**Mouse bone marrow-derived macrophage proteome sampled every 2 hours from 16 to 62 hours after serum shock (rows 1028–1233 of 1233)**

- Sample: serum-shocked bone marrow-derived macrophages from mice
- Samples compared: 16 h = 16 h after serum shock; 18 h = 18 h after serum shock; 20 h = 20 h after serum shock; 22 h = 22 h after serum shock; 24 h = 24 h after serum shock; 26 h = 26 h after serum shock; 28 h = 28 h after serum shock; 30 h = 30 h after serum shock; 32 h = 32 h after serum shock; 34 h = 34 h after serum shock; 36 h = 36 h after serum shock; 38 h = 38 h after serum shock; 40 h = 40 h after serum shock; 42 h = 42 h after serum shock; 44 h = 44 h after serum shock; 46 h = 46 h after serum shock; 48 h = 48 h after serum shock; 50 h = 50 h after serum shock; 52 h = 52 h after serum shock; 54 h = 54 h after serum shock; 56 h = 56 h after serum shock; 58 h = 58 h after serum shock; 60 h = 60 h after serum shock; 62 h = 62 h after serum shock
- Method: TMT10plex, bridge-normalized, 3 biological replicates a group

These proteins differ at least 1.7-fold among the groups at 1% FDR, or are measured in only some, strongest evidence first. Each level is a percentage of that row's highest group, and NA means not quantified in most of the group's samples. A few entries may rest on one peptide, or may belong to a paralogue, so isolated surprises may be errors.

gene,16 h,18 h,20 h,22 h,24 h,26 h,28 h,30 h,32 h,34 h,36 h,38 h,40 h,42 h,44 h,46 h,48 h,50 h,52 h,54 h,56 h,58 h,60 h,62 h
Rfc4,77,100,93,85,91,89,83,80,82,72,76,82,78,70,67,76,63,64,65,66,68,60,61,54
C3,100,80,81,100,75,81,57,55,60,61,61,59,54,52,49,51,59,47,49,57,55,55,47,57
Slc38a7,45,42,51,50,44,46,58,58,62,66,64,51,68,68,72,66,76,54,85,82,89,100,77,83
Fxr2,100,80,85,90,84,78,73,82,79,65,83,85,77,78,72,79,79,88,69,61,63,51,82,77
Ap2a2,61,52,56,61,60,61,55,53,54,56,78,70,73,80,73,89,70,84,78,86,81,74,91,100
Hspg2,NA,26,36,25,22,NA,16,17,23,NA,19,69,15,20,29,20,NA,100,34,22,18,73,31,48
Tm7sf3,62,49,50,65,55,63,59,56,67,62,76,62,72,86,67,80,86,86,92,100,95,91,90,99
Rcl1,100,94,90,95,82,96,86,86,77,88,80,96,85,NA,74,54,47,54,79,NA,76,71,70,80
Asns,90,70,92,87,92,93,88,95,82,93,100,75,83,70,68,72,60,71,58,55,60,73,52,64
Uhrf2,42,45,55,64,68,59,64,63,69,74,69,65,66,71,76,100,66,60,49,48,54,54,58,50
Obi1,100,92,100,88,NA,76,NA,NA,NA,68,NA,NA,49,NA,NA,49,76,NA,NA,NA,NA,NA,63,41
Ski,69,77,55,56,70,62,75,71,85,80,79,95,88,86,88,92,98,100,88,96,82,87,96,93
Igf2r,82,75,74,82,83,84,89,85,82,65,100,83,92,76,70,75,74,70,59,67,56,42,62,55
Cd200r4,70,91,82,96,87,100,81,94,92,79,78,77,70,NA,63,68,64,47,58,NA,52,73,59,60
Galnt12,96,78,93,95,85,93,98,99,97,100,89,92,98,79,82,93,90,74,59,72,77,90,52,64
Suv39h1,NA,NA,NA,100,NA,NA,NA,NA,NA,NA,NA,NA,NA,61,NA,NA,46,NA,44,44,45,NA,NA,NA
Tnfaip2,57,47,55,72,66,74,81,83,84,75,80,81,88,89,83,78,77,72,89,81,89,87,79,100
Gbp5,97,57,58,47,67,60,51,66,65,54,68,64,60,74,83,90,83,85,86,99,99,86,90,100
Aatf,100,93,89,89,85,82,79,82,81,75,77,75,75,71,65,59,71,61,67,59,68,65,54,63
Dhx40,53,NA,NA,54,67,73,100,92,91,NA,83,76,74,81,77,85,64,58,73,66,67,62,56,49
Coq8a,46,NA,NA,46,NA,72,60,73,70,64,89,78,100,86,97,100,66,82,NA,79,88,78,83,96
Cd28,57,60,53,67,74,88,87,83,99,99,85,92,95,83,85,100,99,75,91,94,99,99,73,89
Idh2,48,49,49,55,57,61,45,50,46,55,65,74,65,75,69,91,69,63,71,72,69,60,93,100
Noc4l,97,84,100,98,77,92,79,86,93,97,78,89,70,79,61,65,50,63,68,61,55,82,58,66
Pip4p1,49,51,59,59,63,60,61,63,64,75,83,64,73,72,100,66,61,60,85,97,91,79,80,73
Serpinf1,63,69,55,53,49,45,44,43,47,54,45,53,47,56,46,53,63,57,68,77,68,59,72,100
Akt1s1,55,68,64,73,73,78,78,77,86,77,73,90,83,88,84,96,90,87,92,75,86,87,100,97
Naa25,100,91,100,90,91,83,86,85,82,89,78,71,73,70,70,62,79,65,74,68,76,74,52,57
Btbd10,92,100,99,71,75,68,63,62,69,48,56,58,49,49,49,46,NA,50,68,58,66,60,61,62
Tspan3,41,56,62,78,66,72,NA,NA,NA,72,NA,NA,83,52,NA,NA,83,NA,100,100,94,92,77,NA
Acad9,65,57,55,72,70,87,74,85,66,57,77,91,100,85,82,82,70,83,83,87,72,70,93,82
Parp10,100,84,82,79,80,80,81,84,80,76,79,75,70,70,73,68,73,69,65,66,64,57,65,67
Custos,83,87,67,100,74,67,64,71,66,65,62,62,60,NA,54,62,NA,56,62,NA,47,53,67,59
Gpat3,100,91,82,70,75,94,87,94,89,87,75,70,78,NA,70,56,71,71,49,NA,64,72,51,67
Crmp1,53,NA,NA,78,NA,74,68,59,63,NA,53,69,60,59,57,79,54,69,NA,74,NA,100,81,90
Calhm2,59,60,63,55,63,57,64,64,60,68,56,64,66,70,90,56,73,83,84,93,97,100,64,80
Isoc2b,46,49,62,46,50,58,64,57,69,63,42,78,80,70,73,59,62,100,78,83,93,85,74,97
Mafb,44,36,54,NA,NA,NA,NA,50,NA,48,NA,NA,NA,46,NA,44,NA,NA,89,59,57,55,100,86
Gna12,51,62,61,54,65,57,67,61,67,68,64,68,69,71,81,76,81,80,89,91,99,92,92,100
Adam9,76,78,91,85,94,79,93,79,81,76,100,77,83,57,76,66,70,65,78,66,72,61,63,52
Cuedc2,69,100,99,91,80,94,88,86,85,84,59,82,66,61,57,47,55,70,66,66,63,74,68,74
Dnajc9,92,76,72,100,84,92,79,90,88,73,77,94,82,80,75,81,74,64,62,63,51,58,70,63
Tmem65,50,54,52,52,59,59,64,65,69,66,65,55,71,65,70,63,65,69,79,69,80,100,61,65
Glud1,66,59,55,59,58,57,60,61,59,71,64,73,71,77,74,77,95,79,74,75,74,74,100,88
Lrrc8d,96,100,96,90,86,81,84,85,86,98,80,76,73,73,72,58,73,71,67,67,70,76,57,64
Dmxl2,55,57,65,61,63,62,63,70,71,67,69,67,68,60,78,70,82,81,77,69,100,92,99,83
Slc31a2,59,47,49,63,51,61,69,57,78,56,64,83,74,80,62,76,66,84,93,88,88,100,83,84
Samm50,71,56,68,69,62,65,67,64,65,84,77,74,81,79,75,88,96,100,73,82,87,77,85,84
Cblb,87,81,86,89,93,100,97,100,92,78,92,81,89,71,73,72,73,81,63,65,60,66,54,63
Vav2,59,53,55,52,51,59,62,62,67,68,59,55,67,80,68,64,79,74,88,80,93,100,77,83
Narf,61,45,57,47,90,82,95,99,87,100,93,87,NA,79,77,80,NA,88,58,68,67,76,57,60
St8sia4,63,NA,NA,65,NA,96,NA,87,NA,81,99,NA,100,67,96,69,66,NA,NA,53,49,64,57,NA
Ipo7,92,100,92,82,84,74,86,75,80,74,73,61,63,66,62,70,70,67,63,65,62,64,57,49
Med18,92,99,100,82,83,86,81,86,87,85,67,94,74,71,70,57,59,76,85,74,72,83,68,81
Nudt13,62,49,65,65,65,68,69,72,73,80,69,83,73,89,86,80,94,100,82,82,92,92,76,84
Nipsnap2,56,59,55,66,68,68,63,65,67,69,81,80,78,81,86,87,86,93,81,91,78,86,78,100
Tnfrsf1b,53,63,44,55,70,64,61,76,80,67,68,73,77,86,88,91,81,79,79,82,86,96,100,96
Serpine1,NA,49,100,NA,56,NA,NA,NA,NA,28,NA,NA,NA,NA,NA,NA,NA,NA,24,NA,28,NA,NA,NA
Rab7a,52,52,48,57,53,67,55,51,53,54,65,70,65,66,70,72,62,74,62,64,58,60,100,93
Minpp1,99,98,100,95,86,88,81,84,79,86,72,75,72,68,68,70,51,62,71,65,67,70,75,69
Idi1,74,80,78,87,88,100,78,75,83,77,77,81,76,77,65,68,66,71,63,59,60,64,57,58
Ttc5,71,86,77,88,82,87,79,74,79,68,88,100,90,76,71,83,44,76,77,72,74,64,63,87
Appbp2,100,86,78,78,64,58,62,64,66,71,64,46,61,55,57,50,67,56,60,62,68,70,47,46
Gstt2,63,56,64,53,63,68,78,78,83,84,72,65,83,92,90,81,86,80,92,93,100,94,78,84
Mfsd6,63,68,55,53,63,60,71,73,79,84,70,69,76,82,81,46,89,83,66,100,74,98,70,71
Pdcd2,95,100,91,95,94,79,71,79,70,66,59,NA,60,64,56,69,65,NA,60,58,51,54,69,58
Nat10,99,95,100,90,96,88,90,96,93,93,80,74,78,70,80,66,76,72,74,71,72,79,56,56
Lyar,89,100,83,88,89,81,82,84,75,57,75,77,72,67,65,92,70,68,63,68,59,59,66,57
Slc26a2,100,92,92,91,86,92,75,75,83,80,NA,63,71,56,NA,NA,82,60,59,66,73,66,53,64
Mdm1,57,58,51,46,49,45,49,53,51,69,47,50,46,54,53,53,100,64,58,63,63,96,64,72
Npat,69,95,85,100,99,78,83,78,82,62,78,63,67,NA,63,63,NA,56,58,NA,53,54,57,57
Zc3h15,83,95,83,98,92,100,80,75,73,61,67,76,75,65,64,81,63,70,73,65,62,54,78,65
Rogdi,69,79,79,70,74,57,84,76,76,76,63,87,59,77,72,67,68,80,100,80,93,96,80,95
Ghitm,83,82,88,84,88,83,86,82,86,100,76,74,78,82,76,66,66,82,63,59,66,83,50,58
Angptl2,NA,84,85,90,100,94,73,NA,74,NA,61,NA,56,NA,55,NA,45,NA,53,NA,NA,NA,NA,NA
Nfatc2ip,93,91,90,97,90,96,86,84,96,80,94,100,98,79,67,84,81,83,68,66,55,60,68,71
Fah,44,58,52,56,58,61,58,61,64,59,61,68,62,75,64,100,76,68,68,71,66,60,70,63
Txlna,93,100,95,91,82,74,75,70,71,71,69,68,65,57,62,67,70,61,65,65,69,63,62,67
Caprin1,99,100,89,93,80,95,66,68,65,49,68,78,62,73,61,69,52,54,70,64,57,58,77,77
Idh1,54,59,55,62,60,62,59,59,61,54,64,66,74,73,70,78,70,71,73,77,70,63,100,89
Akirin2,68,94,92,100,83,84,71,82,79,70,54,68,58,69,54,54,NA,63,66,70,62,62,81,59
Tor3a,100,73,77,99,82,74,67,78,69,74,79,74,76,69,80,59,64,66,69,62,64,67,45,62
Ddx10,100,89,82,92,79,82,77,78,69,62,67,61,65,62,57,67,65,59,62,59,56,59,67,62
Znf512,71,54,56,71,65,73,81,83,73,50,94,79,97,95,84,100,86,95,81,92,70,53,89,83
Dstyk,57,53,59,58,62,59,70,67,74,77,73,72,78,83,85,83,88,91,91,78,97,93,63,100
Apool,57,61,61,64,75,68,70,71,71,67,66,86,81,87,84,90,79,80,84,78,87,84,89,100
Ccdc127,48,72,61,53,71,77,72,64,77,68,NA,72,63,70,81,77,47,70,73,77,87,85,100,80
Daam2,NA,NA,NA,NA,33,NA,46,NA,100,NA,85,50,NA,NA,54,NA,NA,84,NA,NA,NA,NA,NA,NA
Eif4enif1,74,100,81,86,89,75,68,80,80,71,68,67,70,72,73,84,87,67,64,73,64,69,67,55
Anxa6,55,53,51,60,55,65,54,56,53,58,66,73,63,72,58,87,71,66,71,79,63,61,69,100
Fhip1b,57,54,57,58,65,52,60,65,61,73,71,68,70,81,79,65,72,73,82,76,83,86,71,100
Slc44a2,54,54,60,55,61,59,66,71,58,82,71,67,100,79,85,58,53,77,79,82,88,94,57,68
Rps27,95,92,95,86,100,83,80,78,85,86,82,73,85,70,73,71,81,70,61,57,66,63,73,74
Pdha1,54,55,52,59,54,58,59,58,60,56,66,68,69,71,74,70,77,79,68,84,66,68,79,100
Tatdn3,48,66,62,48,73,67,76,73,77,74,67,87,77,71,73,72,63,100,86,75,73,83,82,91
Sp110,100,72,76,70,68,71,60,64,62,65,69,61,66,59,75,71,61,63,53,65,50,52,53,52
Nufip1,NA,NA,NA,98,100,NA,62,57,55,NA,53,54,NA,47,48,49,NA,46,66,47,65,54,45,57
Enah,NA,57,78,92,45,NA,34,44,28,NA,NA,44,NA,28,50,61,NA,47,70,28,25,37,81,100
Clpp,52,63,60,62,62,58,58,62,63,60,46,65,67,68,64,70,62,71,76,73,80,77,100,83
Kri1,96,93,84,100,83,88,75,79,80,68,74,71,62,54,61,64,69,67,64,56,57,59,59,66
Abcc1,96,85,100,90,94,88,91,86,88,82,81,71,75,79,80,64,75,65,70,69,71,70,63,58
Pcmtd2,69,70,78,82,100,92,93,96,95,96,83,88,80,78,75,85,68,83,73,78,74,73,53,68
Aaas,90,94,100,95,97,96,93,93,96,99,85,86,86,90,82,80,80,82,84,76,81,82,57,67
Ddhd1,57,62,55,65,67,52,68,73,67,72,NA,70,62,74,79,65,81,75,89,79,91,86,100,76
Fastkd1,83,68,82,NA,NA,65,NA,NA,80,95,NA,66,79,NA,NA,NA,100,75,NA,NA,NA,90,NA,54
Eapp,83,100,88,66,72,66,69,57,72,73,61,76,49,NA,51,55,62,68,65,NA,65,65,69,68
Golt1b,100,80,96,84,72,81,100,80,84,67,79,62,69,65,47,57,66,60,50,53,50,71,49,52
Pex6,94,89,86,100,98,85,87,98,89,82,NA,74,67,77,70,66,62,61,68,66,57,78,58,68
Ttc12,58,69,69,73,70,76,87,77,100,66,73,70,68,55,72,52,48,52,60,54,54,51,54,49
Mon1b,51,53,55,55,60,54,67,66,65,67,71,60,73,83,67,65,95,80,82,86,84,100,72,61
Edil3,55,64,74,78,82,83,75,80,82,78,70,76,77,76,76,77,74,84,90,90,88,87,96,100
Mlh1,78,100,84,90,86,87,83,77,80,65,71,83,78,75,68,67,69,71,64,67,65,70,48,70
Dohh,78,100,96,83,79,86,71,72,78,72,57,71,69,71,54,72,64,63,78,83,78,71,72,75
Acot13,54,60,62,61,63,62,63,64,60,64,60,75,75,75,69,70,77,100,76,75,77,69,95,89
Nifk,89,100,88,84,63,75,68,69,62,67,58,52,57,61,59,62,59,50,64,63,58,61,67,62
Stard4,80,77,73,100,87,95,78,85,84,76,80,88,84,74,80,58,67,62,62,54,52,59,51,56
Fhl3,88,92,98,84,100,81,85,77,83,78,96,91,82,67,83,71,71,82,64,76,66,53,61,59
Cryz,60,58,54,71,67,74,66,78,65,68,83,84,83,78,82,81,80,82,78,82,77,71,94,100
Bag3,89,100,85,81,76,73,60,69,53,62,49,57,53,52,64,52,62,54,55,50,59,55,74,61
Rb1,80,90,100,81,78,70,71,68,64,66,61,73,69,57,69,57,59,77,71,62,71,76,52,69
Ttc7a,61,56,63,69,65,76,82,80,86,81,82,83,87,85,91,84,85,80,98,96,100,90,78,100
Dimt1,91,100,92,90,82,64,81,79,78,73,87,69,61,67,61,61,81,62,60,63,65,65,55,53
Gabarapl2,94,100,94,88,66,86,77,68,71,63,62,64,65,63,64,62,65,52,78,87,68,100,75,76
Srr,55,61,66,67,64,59,78,77,64,73,84,82,82,71,84,NA,86,83,79,98,80,85,100,85
Nherf1,53,59,57,60,63,61,63,64,63,64,66,79,79,82,79,81,91,80,78,80,79,79,79,100
Thnsl2,NA,53,68,NA,72,59,60,81,76,69,72,85,73,82,NA,NA,NA,83,100,100,91,90,85,92
Irf9,100,80,80,72,76,59,67,76,72,73,60,57,61,56,65,62,60,56,63,66,61,63,58,58
Atp6v0a1,57,49,55,64,56,62,62,60,58,60,65,86,68,77,75,62,73,77,81,74,79,82,89,100
Uqcrfs1,57,50,54,58,58,61,59,64,59,57,58,79,75,69,76,66,66,72,84,73,69,63,82,100
Imp3,100,99,94,85,73,85,77,91,78,81,83,80,68,61,65,59,64,72,65,64,59,71,56,65
Lss,86,85,91,100,89,90,86,86,86,86,88,72,78,80,75,67,78,80,74,66,74,84,58,49
Ak6,92,100,90,80,72,87,78,78,83,76,69,NA,66,59,67,75,58,NA,64,63,59,64,70,67
Atg2a,95,79,89,91,89,77,91,100,92,92,85,73,77,78,77,72,84,80,71,70,74,84,51,71
Rbis,NA,NA,NA,93,93,NA,82,66,63,NA,82,56,NA,72,74,78,NA,69,93,88,85,91,90,100
Trak1,54,65,58,51,59,59,67,80,83,67,72,92,NA,91,82,75,NA,86,83,100,80,72,90,87
Guk1,54,67,63,59,66,58,64,70,68,74,62,61,61,74,69,76,79,72,80,84,83,73,100,73
Yipf3,100,94,89,99,82,79,83,83,88,81,75,79,76,75,79,57,75,72,68,70,71,79,58,75
Prkd3,93,86,96,97,89,92,75,85,84,77,100,66,83,68,75,80,72,59,67,66,65,63,75,57
Rfc2,90,91,100,81,91,91,93,92,91,90,85,85,80,76,83,69,94,83,65,71,67,70,56,62
Chd1l,89,100,90,89,74,NA,82,78,74,90,NA,66,NA,69,68,70,NA,60,58,65,67,68,71,61
Gnl2,89,100,84,87,75,69,61,73,55,62,64,68,65,55,71,55,64,61,62,66,55,60,68,78
Pld2,55,60,60,59,64,61,76,74,77,82,85,70,78,85,95,81,79,86,89,80,99,100,81,76
Tbl1x,88,81,100,83,82,71,79,85,74,85,75,84,72,75,83,59,69,76,76,65,64,57,75,73
Kdm3a,72,81,82,79,90,88,86,78,87,80,78,80,74,72,63,100,62,76,56,58,58,59,62,54
Imp4,92,90,94,100,90,73,77,71,75,67,71,64,60,56,66,67,62,54,60,66,61,64,59,60
Usp11,59,NA,NA,52,NA,56,NA,78,NA,65,NA,NA,NA,85,NA,61,100,NA,NA,93,78,90,85,NA
Gnb2,63,56,66,66,68,61,77,54,62,64,81,79,100,66,80,88,82,84,73,97,72,72,71,82
Nap1l1,96,95,90,100,90,91,80,79,78,68,71,79,73,68,68,69,64,66,62,67,61,57,70,71
Anapc7,90,87,93,95,86,100,87,83,90,77,82,82,86,83,73,79,71,66,74,75,72,72,64,56
Ankrd52,100,92,84,79,73,66,61,68,70,60,51,75,51,67,52,54,NA,56,58,66,63,66,61,65
Fem1al,100,97,100,84,78,66,69,65,81,64,NA,60,67,59,62,64,62,54,69,67,85,73,73,97
Mllt3,59,52,65,70,70,68,70,84,75,84,83,80,82,82,85,100,85,78,83,92,76,93,74,81
Ddx24,100,79,86,81,63,64,62,60,60,67,65,58,66,63,67,66,58,58,64,59,67,72,59,69
Mef2c,59,62,63,56,55,NA,64,67,53,NA,NA,69,59,75,68,76,76,80,90,81,80,73,100,82
Plod2,41,65,100,81,92,NA,NA,NA,NA,65,NA,NA,NA,NA,59,44,NA,NA,46,NA,58,NA,68,38
Abhd16a,96,93,97,85,100,96,88,89,92,96,92,72,78,74,95,61,77,70,79,65,88,83,52,64
Ptp4a2,53,66,57,66,64,74,55,64,74,53,67,63,70,77,70,80,66,72,81,100,72,83,79,85
Utp25,95,100,94,97,99,82,84,93,77,85,75,69,82,70,70,71,71,55,73,60,65,64,76,65
Morf4l1,100,100,87,83,75,79,74,67,77,54,66,76,65,70,64,63,75,75,80,81,69,61,78,69
Myo1b,84,80,90,88,86,92,92,100,83,96,84,78,83,79,72,65,85,83,60,59,69,70,66,55
Znrf2,56,61,66,67,62,62,70,62,67,81,88,81,93,72,91,77,90,100,83,81,76,76,91,79
Pole3,83,100,82,85,86,84,61,66,81,72,62,94,64,65,56,56,63,74,56,62,58,59,58,68
Aplp2,52,59,65,63,80,94,81,92,89,88,100,87,71,95,70,71,79,71,82,80,68,86,78,82
Neu3,NA,NA,NA,31,50,NA,50,NA,NA,NA,100,NA,NA,NA,40,61,NA,NA,NA,NA,NA,NA,NA,NA
Haus4,83,98,100,88,95,76,79,79,74,71,59,74,68,75,72,64,71,60,64,72,68,65,73,56
Arhgap24,95,100,94,92,90,85,77,73,81,83,77,74,69,57,65,66,76,63,73,61,64,88,71,61
Pwp2,96,99,100,93,83,78,78,83,84,69,64,75,70,64,63,58,67,72,68,62,58,68,57,59
Eif4ebp2,63,57,61,56,56,61,65,75,68,73,63,74,71,72,94,85,66,74,100,87,94,77,96,84
Glrx5,60,68,70,64,66,69,69,59,56,81,83,74,71,76,84,86,74,70,78,91,78,82,100,80
Wdr46,97,100,97,96,88,89,84,76,78,78,73,75,80,58,73,64,58,63,74,57,72,64,78,69
Tmem192,58,57,61,62,59,72,59,65,69,63,71,69,75,82,78,78,64,73,93,89,87,69,90,100
Prkcg,93,79,84,92,89,76,95,80,71,74,90,77,100,77,84,73,69,72,78,78,60,69,53,57
Lin54,78,87,84,100,88,85,69,83,79,66,74,81,71,67,64,65,65,61,78,74,63,60,66,56
Kmt5c,89,77,67,67,59,62,66,75,70,79,92,63,84,NA,94,97,90,93,NA,NA,NA,93,54,100
Capza1,71,68,58,77,72,70,67,72,68,57,70,77,79,81,76,93,75,73,71,79,67,76,100,83
Ak3,56,66,61,62,66,73,67,75,74,79,70,76,80,85,77,91,75,83,74,85,81,84,100,80
Ptprj,98,98,88,94,79,85,72,72,68,63,64,76,72,71,69,77,54,68,74,78,76,70,78,100
Znrd2,84,100,89,93,93,88,76,73,77,78,73,83,73,64,66,66,56,73,83,77,76,73,74,97
Ap2m1,68,56,65,69,64,69,66,64,70,70,75,72,76,78,81,83,86,84,75,87,82,84,95,100
Psmg3,91,78,65,82,83,95,91,94,94,58,93,100,88,79,77,94,73,97,80,86,69,78,79,93
Pithd1,77,58,62,62,68,76,72,70,76,76,86,85,81,83,75,83,100,95,85,86,89,87,89,94
Elf2,80,100,93,84,78,70,67,75,70,82,73,67,70,69,64,58,NA,65,69,77,62,71,70,55
Ube2a,82,100,81,89,94,73,79,68,75,68,63,79,66,69,64,70,54,63,73,59,68,60,71,72
Igsf8,88,90,93,100,99,99,78,81,80,NA,60,NA,60,65,68,57,61,NA,88,76,65,NA,89,74
Tmx4,95,95,100,81,94,92,92,86,92,92,94,78,85,75,88,64,97,69,72,74,74,83,60,57
Itpr3,98,97,100,87,92,87,97,94,98,92,88,80,88,79,89,74,84,78,74,71,78,76,58,57
Psip1,84,86,90,95,82,93,78,76,85,78,80,100,79,74,69,79,68,70,66,66,59,56,67,66
Akap1,89,98,84,86,83,100,72,73,74,56,85,69,66,62,89,57,67,62,89,70,66,72,75,72
Pwwp3a,NA,94,100,NA,NA,NA,NA,NA,NA,57,NA,NA,NA,NA,NA,NA,NA,NA,NA,NA,NA,NA,NA,NA
Gatm,62,65,56,60,74,68,71,80,82,73,83,84,83,79,75,88,83,100,73,85,81,69,91,87
Clybl,56,61,62,65,66,76,70,77,73,87,79,71,79,80,83,84,92,88,75,74,80,76,100,81
Akr1c12,NA,63,62,NA,NA,NA,62,62,NA,61,NA,55,NA,76,NA,NA,NA,59,79,89,100,86,NA,NA
Q91WE4,97,93,100,96,82,98,67,81,83,NA,57,77,74,70,61,83,73,66,75,74,64,78,58,70
Bles03,68,60,61,56,59,59,65,59,70,76,66,59,75,74,68,62,100,69,86,79,85,92,84,94
Rilpl2,59,73,57,67,72,81,83,78,83,78,85,100,88,84,73,77,78,91,84,88,88,91,88,88
Haus5,80,80,100,86,84,86,85,93,81,85,74,79,78,77,77,64,73,72,73,74,71,73,67,56
Slx4ip,79,100,84,87,98,88,80,92,94,73,75,93,75,NA,70,81,72,57,NA,NA,NA,59,82,60
Trim13,87,90,95,98,94,92,97,85,92,100,79,81,71,62,72,66,64,74,70,58,73,88,57,77
Tax1bp1,100,97,88,84,81,83,75,79,79,73,70,73,76,60,67,71,74,70,62,58,65,63,73,70
Bcl9l,50,41,37,38,NA,34,NA,NA,NA,34,NA,NA,NA,46,NA,NA,100,NA,46,51,41,45,NA,NA
Col12a1,NA,NA,NA,35,40,40,56,NA,NA,NA,51,NA,37,NA,44,NA,100,NA,NA,NA,NA,NA,NA,NA
Myh7b,58,45,66,78,66,82,NA,NA,NA,100,NA,NA,77,33,NA,NA,44,NA,55,44,45,76,33,NA
Ptpn14,NA,NA,NA,NA,NA,NA,NA,NA,NA,100,NA,NA,NA,37,NA,NA,NA,NA,NA,37,65,67,NA,NA
Zfp169,47,62,57,NA,54,60,73,53,70,56,61,76,60,49,69,58,NA,100,51,61,65,81,63,76
Arl6ip1,NA,NA,NA,NA,80,60,NA,NA,45,NA,100,NA,81,NA,NA,NA,75,NA,NA,NA,NA,NA,NA,NA
Asxl1,52,NA,NA,NA,NA,56,NA,NA,NA,100,NA,49,NA,NA,NA,NA,47,47,NA,NA,NA,64,NA,NA